**Proteome of wild-type and rpn4-deletion Saccharomyces cerevisiae over a tunicamycin time course (1 to 89 of 1074)**

Budding yeast cells, either wild-type or lacking the transcription factor Rpn4, were grown in synthetic glucose medium. They were sampled untreated and after 2 and 4 hours in tunicamycin, which blocks N-linked glycosylation and so causes misfolded proteins to build up in the endoplasmic reticulum. That stress activates the unfolded protein response. Rpn4 drives expression of proteasome genes, and without it cells are less able to degrade misfolded proteins.

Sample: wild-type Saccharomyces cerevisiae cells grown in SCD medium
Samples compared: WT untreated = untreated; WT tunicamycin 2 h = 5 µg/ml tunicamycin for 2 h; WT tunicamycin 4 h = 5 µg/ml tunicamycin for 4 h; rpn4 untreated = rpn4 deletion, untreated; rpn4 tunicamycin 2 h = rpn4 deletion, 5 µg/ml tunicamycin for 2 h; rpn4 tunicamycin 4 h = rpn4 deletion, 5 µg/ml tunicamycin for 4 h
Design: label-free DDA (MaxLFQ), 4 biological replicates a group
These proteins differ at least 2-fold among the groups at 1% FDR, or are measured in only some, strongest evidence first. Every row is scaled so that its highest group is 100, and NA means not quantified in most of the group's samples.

Heat shock protein 26 (HSP26) [P15992]: WT untreated = NA, WT tunicamycin 2 h = <1, WT tunicamycin 4 h = 100, rpn4 untreated = 5, rpn4 tunicamycin 2 h = 10, rpn4 tunicamycin 4 h = 51; Regulatory protein ADR1 (ADR1) [P07248]: WT untreated = 1, WT tunicamycin 2 h = 2, WT tunicamycin 4 h = 100, rpn4 untreated = 5, rpn4 tunicamycin 2 h = 9, rpn4 tunicamycin 4 h = 59; Heat shock protein homolog SSE2 (SSE2) [P32590]: WT untreated = 2, WT tunicamycin 2 h = 11, WT tunicamycin 4 h = 100, rpn4 untreated = 45, rpn4 tunicamycin 2 h = 61, rpn4 tunicamycin 4 h = 98; 12 kDa heat shock protein (HSP12) [P22943]: WT untreated = 1, WT tunicamycin 2 h = 4, WT tunicamycin 4 h = 92, rpn4 untreated = 21, rpn4 tunicamycin 2 h = 37, rpn4 tunicamycin 4 h = 100; Hydroxymethylpyrimidine/phosphomethylpyrimidine kinase THI20 (THI20) [Q08224]: WT untreated = 3, WT tunicamycin 2 h = 6, WT tunicamycin 4 h = 100, rpn4 untreated = 8, rpn4 tunicamycin 2 h = 13, rpn4 tunicamycin 4 h = 54; ATPase-stabilizing factor 15 kDa protein (STF2) [P16965]: WT untreated = <1, WT tunicamycin 2 h = 9, WT tunicamycin 4 h = 100, rpn4 untreated = 9, rpn4 tunicamycin 2 h = 25, rpn4 tunicamycin 4 h = 91; NAD-specific glutamate dehydrogenase (GDH2) [P33327]: WT untreated = 1, WT tunicamycin 2 h = 4, WT tunicamycin 4 h = 81, rpn4 untreated = 31, rpn4 tunicamycin 2 h = 36, rpn4 tunicamycin 4 h = 100; Aspartic proteinase 3 (YPS1) [P32329]: WT untreated = 3, WT tunicamycin 2 h = 24, WT tunicamycin 4 h = 100, rpn4 untreated = 5, rpn4 tunicamycin 2 h = 22, rpn4 tunicamycin 4 h = 79; Glyceraldehyde-3-phosphate dehydrogenase 1 (TDH1) [P00360]: WT untreated = 2, WT tunicamycin 2 h = 3, WT tunicamycin 4 h = 51, rpn4 untreated = 15, rpn4 tunicamycin 2 h = 27, rpn4 tunicamycin 4 h = 100; Uncharacterized protein YHR138C (YHR138C) [P38841]: WT untreated = 1, WT tunicamycin 2 h = 9, WT tunicamycin 4 h = 100, rpn4 untreated = 8, rpn4 tunicamycin 2 h = 22, rpn4 tunicamycin 4 h = 94; Inositol-3-phosphate synthase (INO1) [P11986]: WT untreated = 3, WT tunicamycin 2 h = 15, WT tunicamycin 4 h = 87, rpn4 untreated = 48, rpn4 tunicamycin 2 h = 75, rpn4 tunicamycin 4 h = 100.
UPF0659 protein YMR090W (YMR090W) [Q04304]: WT untreated = NA, WT tunicamycin 2 h = <1, WT tunicamycin 4 h = 100, rpn4 untreated = <1, rpn4 tunicamycin 2 h = 7, rpn4 tunicamycin 4 h = 82; Endoplasmic oxidoreductin-1 (ERO1) [Q03103]: WT untreated = 11, WT tunicamycin 2 h = 34, WT tunicamycin 4 h = 100, rpn4 untreated = 27, rpn4 tunicamycin 2 h = 42, rpn4 tunicamycin 4 h = 77; Restriction of telomere capping protein 3 (RTC3) [P38804]: WT untreated = 1, WT tunicamycin 2 h = 6, WT tunicamycin 4 h = 100, rpn4 untreated = 12, rpn4 tunicamycin 2 h = 23, rpn4 tunicamycin 4 h = 72; Phosphoglycerate mutase 2 (GPM2) [Q12008]: WT untreated = NA, WT tunicamycin 2 h = 2, WT tunicamycin 4 h = 77, rpn4 untreated = 19, rpn4 tunicamycin 2 h = 30, rpn4 tunicamycin 4 h = 100; Cerevisin (PRB1) [P09232]: WT untreated = 8, WT tunicamycin 2 h = 16, WT tunicamycin 4 h = 100, rpn4 untreated = 14, rpn4 tunicamycin 2 h = 24, rpn4 tunicamycin 4 h = 80; Bud site selection protein 20 (BUD20) [Q08004]: WT untreated = 100, WT tunicamycin 2 h = 64, WT tunicamycin 4 h = 3, rpn4 untreated = 75, rpn4 tunicamycin 2 h = 46, rpn4 tunicamycin 4 h = 3; Glucokinase-1 (GLK1) [P17709]: WT untreated = 8, WT tunicamycin 2 h = 18, WT tunicamycin 4 h = 97, rpn4 untreated = 27, rpn4 tunicamycin 2 h = 45, rpn4 tunicamycin 4 h = 100; Stress protein DDR48 (DDR48) [P18899]: WT untreated = 6, WT tunicamycin 2 h = 16, WT tunicamycin 4 h = 100, rpn4 untreated = 19, rpn4 tunicamycin 2 h = 29, rpn4 tunicamycin 4 h = 84; NADPH-dependent alpha-keto amide reductase (YDL124W) [Q07551]: WT untreated = 9, WT tunicamycin 2 h = 34, WT tunicamycin 4 h = 100, rpn4 untreated = 32, rpn4 tunicamycin 2 h = 51, rpn4 tunicamycin 4 h = 94; Glutamate decarboxylase (GAD1) [Q04792]: WT untreated = 3, WT tunicamycin 2 h = 2, WT tunicamycin 4 h = 67, rpn4 untreated = 17, rpn4 tunicamycin 2 h = 35, rpn4 tunicamycin 4 h = 100; Indoleamine 2,3-dioxygenase (BNA2) [P47125]: WT untreated = NA, WT tunicamycin 2 h = 1, WT tunicamycin 4 h = 100, rpn4 untreated = 2, rpn4 tunicamycin 2 h = 7, rpn4 tunicamycin 4 h = 65.
Heat shock protein 42 (HSP42) [Q12329]: WT untreated = 5, WT tunicamycin 2 h = 19, WT tunicamycin 4 h = 100, rpn4 untreated = 44, rpn4 tunicamycin 2 h = 72, rpn4 tunicamycin 4 h = 94; Probable oxidoreductase AIM17 (AIM17) [P23180]: WT untreated = 5, WT tunicamycin 2 h = 7, WT tunicamycin 4 h = 81, rpn4 untreated = 23, rpn4 tunicamycin 2 h = 35, rpn4 tunicamycin 4 h = 100; Calcium-transporting ATPase 2 (PMC1) [P38929]: WT untreated = 4, WT tunicamycin 2 h = 12, WT tunicamycin 4 h = 100, rpn4 untreated = 17, rpn4 tunicamycin 2 h = 37, rpn4 tunicamycin 4 h = 94; Putative zinc metalloproteinase YIL108W (YIL108W) [P40483]: WT untreated = 9, WT tunicamycin 2 h = 20, WT tunicamycin 4 h = 100, rpn4 untreated = 20, rpn4 tunicamycin 2 h = 25, rpn4 tunicamycin 4 h = 60; Phosphoglucomutase 2 (PGM2) [P37012]: WT untreated = 6, WT tunicamycin 2 h = 9, WT tunicamycin 4 h = 90, rpn4 untreated = 15, rpn4 tunicamycin 2 h = 33, rpn4 tunicamycin 4 h = 100; Mitochondrial outer membrane protein OM45 (OM45) [P16547]: WT untreated = 2, WT tunicamycin 2 h = 3, WT tunicamycin 4 h = 79, rpn4 untreated = 18, rpn4 tunicamycin 2 h = 31, rpn4 tunicamycin 4 h = 100; Transaldolase NQM1 (NQM1) [P53228]: WT untreated = NA, WT tunicamycin 2 h = NA, WT tunicamycin 4 h = 100, rpn4 untreated = <1, rpn4 tunicamycin 2 h = 2, rpn4 tunicamycin 4 h = 98; Heat shock protein SSA4 (SSA4) [P22202]: WT untreated = 2, WT tunicamycin 2 h = 8, WT tunicamycin 4 h = 35, rpn4 untreated = 85, rpn4 tunicamycin 2 h = 100, rpn4 tunicamycin 4 h = 77; Translation machinery-associated protein 17 (TMA17) [Q12513]: WT untreated = 11, WT tunicamycin 2 h = 19, WT tunicamycin 4 h = 87, rpn4 untreated = 26, rpn4 tunicamycin 2 h = 45, rpn4 tunicamycin 4 h = 100; Cell wall mannoprotein PST1 (PST1) [Q12355]: WT untreated = 8, WT tunicamycin 2 h = 16, WT tunicamycin 4 h = 65, rpn4 untreated = 16, rpn4 tunicamycin 2 h = 31, rpn4 tunicamycin 4 h = 100; Imidazoleglycerol-phosphate dehydratase (HIS3) [P06633]: WT untreated = 2, WT tunicamycin 2 h = 3, WT tunicamycin 4 h = 3, rpn4 untreated = 100, rpn4 tunicamycin 2 h = 92, rpn4 tunicamycin 4 h = 83.
Inactive diphosphatase DCS2 (DCS2) [Q12123]: WT untreated = NA, WT tunicamycin 2 h = NA, WT tunicamycin 4 h = 79, rpn4 untreated = 5, rpn4 tunicamycin 2 h = 15, rpn4 tunicamycin 4 h = 100; MIOREX complex component 9 (MRX9) [Q07349]: WT untreated = 3, WT tunicamycin 2 h = 6, WT tunicamycin 4 h = 100, rpn4 untreated = 18, rpn4 tunicamycin 2 h = 31, rpn4 tunicamycin 4 h = 100; Congo red hypersensitive protein 1 (CRH1) [P53301]: WT untreated = 8, WT tunicamycin 2 h = 28, WT tunicamycin 4 h = 100, rpn4 untreated = 14, rpn4 tunicamycin 2 h = 29, rpn4 tunicamycin 4 h = 88; GID complex subunit 1 (VID30) [P53076]: WT untreated = 3, WT tunicamycin 2 h = 13, WT tunicamycin 4 h = 87, rpn4 untreated = 26, rpn4 tunicamycin 2 h = 33, rpn4 tunicamycin 4 h = 100; Probable S-adenosylmethionine-dependent methyltransferase CRG1 (CRG1) [P38892]: WT untreated = 2, WT tunicamycin 2 h = 5, WT tunicamycin 4 h = 100, rpn4 untreated = 32, rpn4 tunicamycin 2 h = 52, rpn4 tunicamycin 4 h = 86; Alpha-mannosidase (AMS1) [P22855]: WT untreated = NA, WT tunicamycin 2 h = 3, WT tunicamycin 4 h = 100, rpn4 untreated = 7, rpn4 tunicamycin 2 h = 19, rpn4 tunicamycin 4 h = 89; Lysophospholipase 3 (PLB3) [Q08108]: WT untreated = 2, WT tunicamycin 2 h = 22, WT tunicamycin 4 h = 100, rpn4 untreated = 5, rpn4 tunicamycin 2 h = 12, rpn4 tunicamycin 4 h = 67; Serine/threonine-protein kinase TDA1 (TDA1) [Q03533]: WT untreated = 6, WT tunicamycin 2 h = 31, WT tunicamycin 4 h = 70, rpn4 untreated = 22, rpn4 tunicamycin 2 h = 41, rpn4 tunicamycin 4 h = 100; Transposon Ty1-PR1 Gag-Pol polyprotein (TY1B-PR1) [P0C2I9]: WT untreated = 62, WT tunicamycin 2 h = 55, WT tunicamycin 4 h = 18, rpn4 untreated = 100, rpn4 tunicamycin 2 h = 87, rpn4 tunicamycin 4 h = 27; GPI ethanolamine phosphate transferase 1 (MCD4) [P36051]: WT untreated = 11, WT tunicamycin 2 h = 35, WT tunicamycin 4 h = 100, rpn4 untreated = 19, rpn4 tunicamycin 2 h = 37, rpn4 tunicamycin 4 h = 85; Aldehyde dehydrogenase [NAD(P)+] 2 (ALD3) [P54114]: WT untreated = 9, WT tunicamycin 2 h = 11, WT tunicamycin 4 h = 71, rpn4 untreated = 24, rpn4 tunicamycin 2 h = 33, rpn4 tunicamycin 4 h = 100.
Nucleotide exchange factor SIL1 (SIL1) [Q08199]: WT untreated = 11, WT tunicamycin 2 h = 42, WT tunicamycin 4 h = 100, rpn4 untreated = 26, rpn4 tunicamycin 2 h = 42, rpn4 tunicamycin 4 h = 81; Meiotic sister chromatid recombination protein 1 (MSC1) [Q03104]: WT untreated = 3, WT tunicamycin 2 h = 4, WT tunicamycin 4 h = 62, rpn4 untreated = 13, rpn4 tunicamycin 2 h = 28, rpn4 tunicamycin 4 h = 100; Carbamoyl phosphate synthase arginine-specific small chain (CPA1) [P07258]: WT untreated = 83, WT tunicamycin 2 h = 76, WT tunicamycin 4 h = 10, rpn4 untreated = 100, rpn4 tunicamycin 2 h = 88, rpn4 tunicamycin 4 h = 18; Pyridoxal 5'-phosphate synthase subunit SNZ1 (SNZ1) [Q03148]: WT untreated = 5, WT tunicamycin 2 h = 6, WT tunicamycin 4 h = 11, rpn4 untreated = 79, rpn4 tunicamycin 2 h = 69, rpn4 tunicamycin 4 h = 100; Uncharacterized protein YCL049C (YCL049C) [P25577]: WT untreated = NA, WT tunicamycin 2 h = 10, WT tunicamycin 4 h = 100, rpn4 untreated = 4, rpn4 tunicamycin 2 h = 18, rpn4 tunicamycin 4 h = 69; Protein SDS24 (SDS24) [P38314]: WT untreated = 5, WT tunicamycin 2 h = 13, WT tunicamycin 4 h = 87, rpn4 untreated = 29, rpn4 tunicamycin 2 h = 48, rpn4 tunicamycin 4 h = 100; Uncharacterized protein YOR289W (YOR289W) [Q12012]: WT untreated = NA, WT tunicamycin 2 h = 6, WT tunicamycin 4 h = 100, rpn4 untreated = 9, rpn4 tunicamycin 2 h = 22, rpn4 tunicamycin 4 h = 83; Carboxypeptidase Y inhibitor (TFS1) [P14306]: WT untreated = NA, WT tunicamycin 2 h = 2, WT tunicamycin 4 h = 90, rpn4 untreated = 11, rpn4 tunicamycin 2 h = 24, rpn4 tunicamycin 4 h = 100; 3-ketodihydrosphingosine reductase TSC10 (TSC10) [P38342]: WT untreated = 93, WT tunicamycin 2 h = 100, WT tunicamycin 4 h = 5, rpn4 untreated = 77, rpn4 tunicamycin 2 h = 71, rpn4 tunicamycin 4 h = 48; Glutathione hydrolase proenzyme (ECM38) [Q05902]: WT untreated = 4, WT tunicamycin 2 h = 29, WT tunicamycin 4 h = 100, rpn4 untreated = 13, rpn4 tunicamycin 2 h = 48, rpn4 tunicamycin 4 h = 93; Uncharacterized glycosyl hydrolase YBR056W (YBR056W) [P38081]: WT untreated = 11, WT tunicamycin 2 h = 22, WT tunicamycin 4 h = 100, rpn4 untreated = 26, rpn4 tunicamycin 2 h = 37, rpn4 tunicamycin 4 h = 84.
1,3-beta-glucan synthase component GSC2 (GSC2) [P40989]: WT untreated = NA, WT tunicamycin 2 h = 3, WT tunicamycin 4 h = 100, rpn4 untreated = 3, rpn4 tunicamycin 2 h = 11, rpn4 tunicamycin 4 h = 59; Alanine--glyoxylate aminotransferase 1 (AGX1) [P43567]: WT untreated = NA, WT tunicamycin 2 h = NA, WT tunicamycin 4 h = 100, rpn4 untreated = 6, rpn4 tunicamycin 2 h = 18, rpn4 tunicamycin 4 h = 70; Heat shock protein 104 (HSP104) [P31539]: WT untreated = 18, WT tunicamycin 2 h = 27, WT tunicamycin 4 h = 83, rpn4 untreated = 85, rpn4 tunicamycin 2 h = 95, rpn4 tunicamycin 4 h = 100; Succinate-semialdehyde dehydrogenase [NADP(+)] (UGA2) [P38067]: WT untreated = NA, WT tunicamycin 2 h = 7, WT tunicamycin 4 h = 75, rpn4 untreated = 38, rpn4 tunicamycin 2 h = 46, rpn4 tunicamycin 4 h = 100; Alpha1-proteinase inhibitor-degradation deficient protein 37 (ADD37) [Q03233]: WT untreated = 10, WT tunicamycin 2 h = 52, WT tunicamycin 4 h = 78, rpn4 untreated = 42, rpn4 tunicamycin 2 h = 68, rpn4 tunicamycin 4 h = 100; Peroxiredoxin PRX1, mitochondrial (PRX1) [P34227]: WT untreated = 15, WT tunicamycin 2 h = 16, WT tunicamycin 4 h = 94, rpn4 untreated = 25, rpn4 tunicamycin 2 h = 33, rpn4 tunicamycin 4 h = 100; Transposon Ty2-DR3 Gag-Pol polyprotein (TY2B-DR3) [Q07791]: WT untreated = 49, WT tunicamycin 2 h = 46, WT tunicamycin 4 h = 10, rpn4 untreated = 100, rpn4 tunicamycin 2 h = 76, rpn4 tunicamycin 4 h = 16; Uridine permease (FUI1) [P38196]: WT untreated = 100, WT tunicamycin 2 h = 70, WT tunicamycin 4 h = 6, rpn4 untreated = 47, rpn4 tunicamycin 2 h = 34, rpn4 tunicamycin 4 h = 5; 4-aminobutyrate aminotransferase (UGA1) [P17649]: WT untreated = 16, WT tunicamycin 2 h = 19, WT tunicamycin 4 h = 91, rpn4 untreated = 43, rpn4 tunicamycin 2 h = 54, rpn4 tunicamycin 4 h = 100; DNA-directed RNA polymerase, mitochondrial (RPO41) [P13433]: WT untreated = 70, WT tunicamycin 2 h = 60, WT tunicamycin 4 h = 2, rpn4 untreated = 100, rpn4 tunicamycin 2 h = 81, rpn4 tunicamycin 4 h = 11; Nucleolar GTP-binding protein 2 (NOG2) [P53742]: WT untreated = 100, WT tunicamycin 2 h = 74, WT tunicamycin 4 h = 16, rpn4 untreated = 61, rpn4 tunicamycin 2 h = 46, rpn4 tunicamycin 4 h = 18.
Uncharacterized protein YHR097C (YHR097C) [P38809]: WT untreated = 10, WT tunicamycin 2 h = 24, WT tunicamycin 4 h = 100, rpn4 untreated = 8, rpn4 tunicamycin 2 h = 21, rpn4 tunicamycin 4 h = 62; Acyl-coenzyme A diphosphatase SCS3 (SCS3) [P53012]: WT untreated = 9, WT tunicamycin 2 h = 24, WT tunicamycin 4 h = 100, rpn4 untreated = 13, rpn4 tunicamycin 2 h = 30, rpn4 tunicamycin 4 h = 60; Protein HBT1 (HBT1) [Q07653]: WT untreated = NA, WT tunicamycin 2 h = NA, WT tunicamycin 4 h = 1, rpn4 untreated = NA, rpn4 tunicamycin 2 h = 2, rpn4 tunicamycin 4 h = 100; Glycogen [starch] synthase isoform 2 (GSY2) [P27472]: WT untreated = 12, WT tunicamycin 2 h = 19, WT tunicamycin 4 h = 74, rpn4 untreated = 36, rpn4 tunicamycin 2 h = 47, rpn4 tunicamycin 4 h = 100; Pre-rRNA-processing protein PNO1 (PNO1) [Q99216]: WT untreated = 100, WT tunicamycin 2 h = 71, WT tunicamycin 4 h = 18, rpn4 untreated = 62, rpn4 tunicamycin 2 h = 44, rpn4 tunicamycin 4 h = 15; L-lactate dehydrogenase (cytochrome) (CYB2) [P00175]: WT untreated = 5, WT tunicamycin 2 h = 6, WT tunicamycin 4 h = 100, rpn4 untreated = 14, rpn4 tunicamycin 2 h = 26, rpn4 tunicamycin 4 h = 85; Protein DIA1 (DIA1) [P54005]: WT untreated = NA, WT tunicamycin 2 h = 21, WT tunicamycin 4 h = 100, rpn4 untreated = 5, rpn4 tunicamycin 2 h = 16, rpn4 tunicamycin 4 h = 63; Protein ORM2 (ORM2) [Q06144]: WT untreated = 11, WT tunicamycin 2 h = 29, WT tunicamycin 4 h = 100, rpn4 untreated = 21, rpn4 tunicamycin 2 h = 32, rpn4 tunicamycin 4 h = 77; DnaJ-like chaperone JEM1 (JEM1) [P40358]: WT untreated = 7, WT tunicamycin 2 h = 29, WT tunicamycin 4 h = 100, rpn4 untreated = 12, rpn4 tunicamycin 2 h = 24, rpn4 tunicamycin 4 h = 65; 2-deoxyglucose-6-phosphate phosphatase 2 (DOG2) [P38773]: WT untreated = 14, WT tunicamycin 2 h = 31, WT tunicamycin 4 h = 100, rpn4 untreated = 27, rpn4 tunicamycin 2 h = 42, rpn4 tunicamycin 4 h = 78; Endoplasmic reticulum chaperone BiP (KAR2) [P16474]: WT untreated = 19, WT tunicamycin 2 h = 46, WT tunicamycin 4 h = 100, rpn4 untreated = 38, rpn4 tunicamycin 2 h = 50, rpn4 tunicamycin 4 h = 88.
Protease B inhibitor 2 (PBI2) [P0CT04]: WT untreated = 13, WT tunicamycin 2 h = 20, WT tunicamycin 4 h = 86, rpn4 untreated = 35, rpn4 tunicamycin 2 h = 40, rpn4 tunicamycin 4 h = 100; Uncharacterized protein YMR196W (YMR196W) [Q04336]: WT untreated = NA, WT tunicamycin 2 h = 2, WT tunicamycin 4 h = 78, rpn4 untreated = 10, rpn4 tunicamycin 2 h = 29, rpn4 tunicamycin 4 h = 100; Protein YGP1 (YGP1) [P38616]: WT untreated = 10, WT tunicamycin 2 h = 14, WT tunicamycin 4 h = 11, rpn4 untreated = 98, rpn4 tunicamycin 2 h = 100, rpn4 tunicamycin 4 h = 85; Glycerol 2-dehydrogenase (NADP(+)) (GCY1) [P14065]: WT untreated = 10, WT tunicamycin 2 h = 7, WT tunicamycin 4 h = 62, rpn4 untreated = 38, rpn4 tunicamycin 2 h = 44, rpn4 tunicamycin 4 h = 100; Glycogen debranching enzyme (GDB1) [Q06625]: WT untreated = NA, WT tunicamycin 2 h = NA, WT tunicamycin 4 h = 73, rpn4 untreated = 4, rpn4 tunicamycin 2 h = 6, rpn4 tunicamycin 4 h = 100; Glycerol-3-phosphate dehydrogenase, mitochondrial (GUT2) [P32191]: WT untreated = 12, WT tunicamycin 2 h = 14, WT tunicamycin 4 h = 100, rpn4 untreated = 23, rpn4 tunicamycin 2 h = 25, rpn4 tunicamycin 4 h = 90; Probable family 17 glucosidase SCW10 (SCW10) [Q04951]: WT untreated = 10, WT tunicamycin 2 h = 34, WT tunicamycin 4 h = 95, rpn4 untreated = 15, rpn4 tunicamycin 2 h = 43, rpn4 tunicamycin 4 h = 100; Glutathione S-transferase omega-like 2 (ECM4) [P36156]: WT untreated = 7, WT tunicamycin 2 h = 8, WT tunicamycin 4 h = 85, rpn4 untreated = 25, rpn4 tunicamycin 2 h = 40, rpn4 tunicamycin 4 h = 100; 4-amino-5-hydroxymethyl-2-methylpyrimidine phosphate synthase THI12 (THI12) [P42883]: WT untreated = NA, WT tunicamycin 2 h = NA, WT tunicamycin 4 h = 80, rpn4 untreated = NA, rpn4 tunicamycin 2 h = 3, rpn4 tunicamycin 4 h = 100; Glycerol-3-phosphate dehydrogenase [NAD(+)] 1 (GPD1) [Q00055]: WT untreated = 19, WT tunicamycin 2 h = 35, WT tunicamycin 4 h = 100, rpn4 untreated = 32, rpn4 tunicamycin 2 h = 45, rpn4 tunicamycin 4 h = 77; Protein COS1 (COS1/COS4/COS3/…) [P53822]: WT untreated = 14, WT tunicamycin 2 h = 38, WT tunicamycin 4 h = 100, rpn4 untreated = 27, rpn4 tunicamycin 2 h = 50, rpn4 tunicamycin 4 h = 88.
GTPase-activating protein GYP7 (GYP7) [P48365]: WT untreated = 8, WT tunicamycin 2 h = 14, WT tunicamycin 4 h = 100, rpn4 untreated = 14, rpn4 tunicamycin 2 h = 25, rpn4 tunicamycin 4 h = 88.

Stress proteins such as HSP26, HSP12, HSP42, DDR48 and SSE2 rise strongly in both strains by 4 hours of tunicamycin, alongside the ER oxidoreductase ERO1, a classic unfolded protein response target. Even without the drug, rpn4-deletion cells carry more ERO1 and the chaperone SSA4 than wild-type cells, in line with chronic ER stress. The Rpn4 target CUZ1 stays low in all rpn4-deletion samples.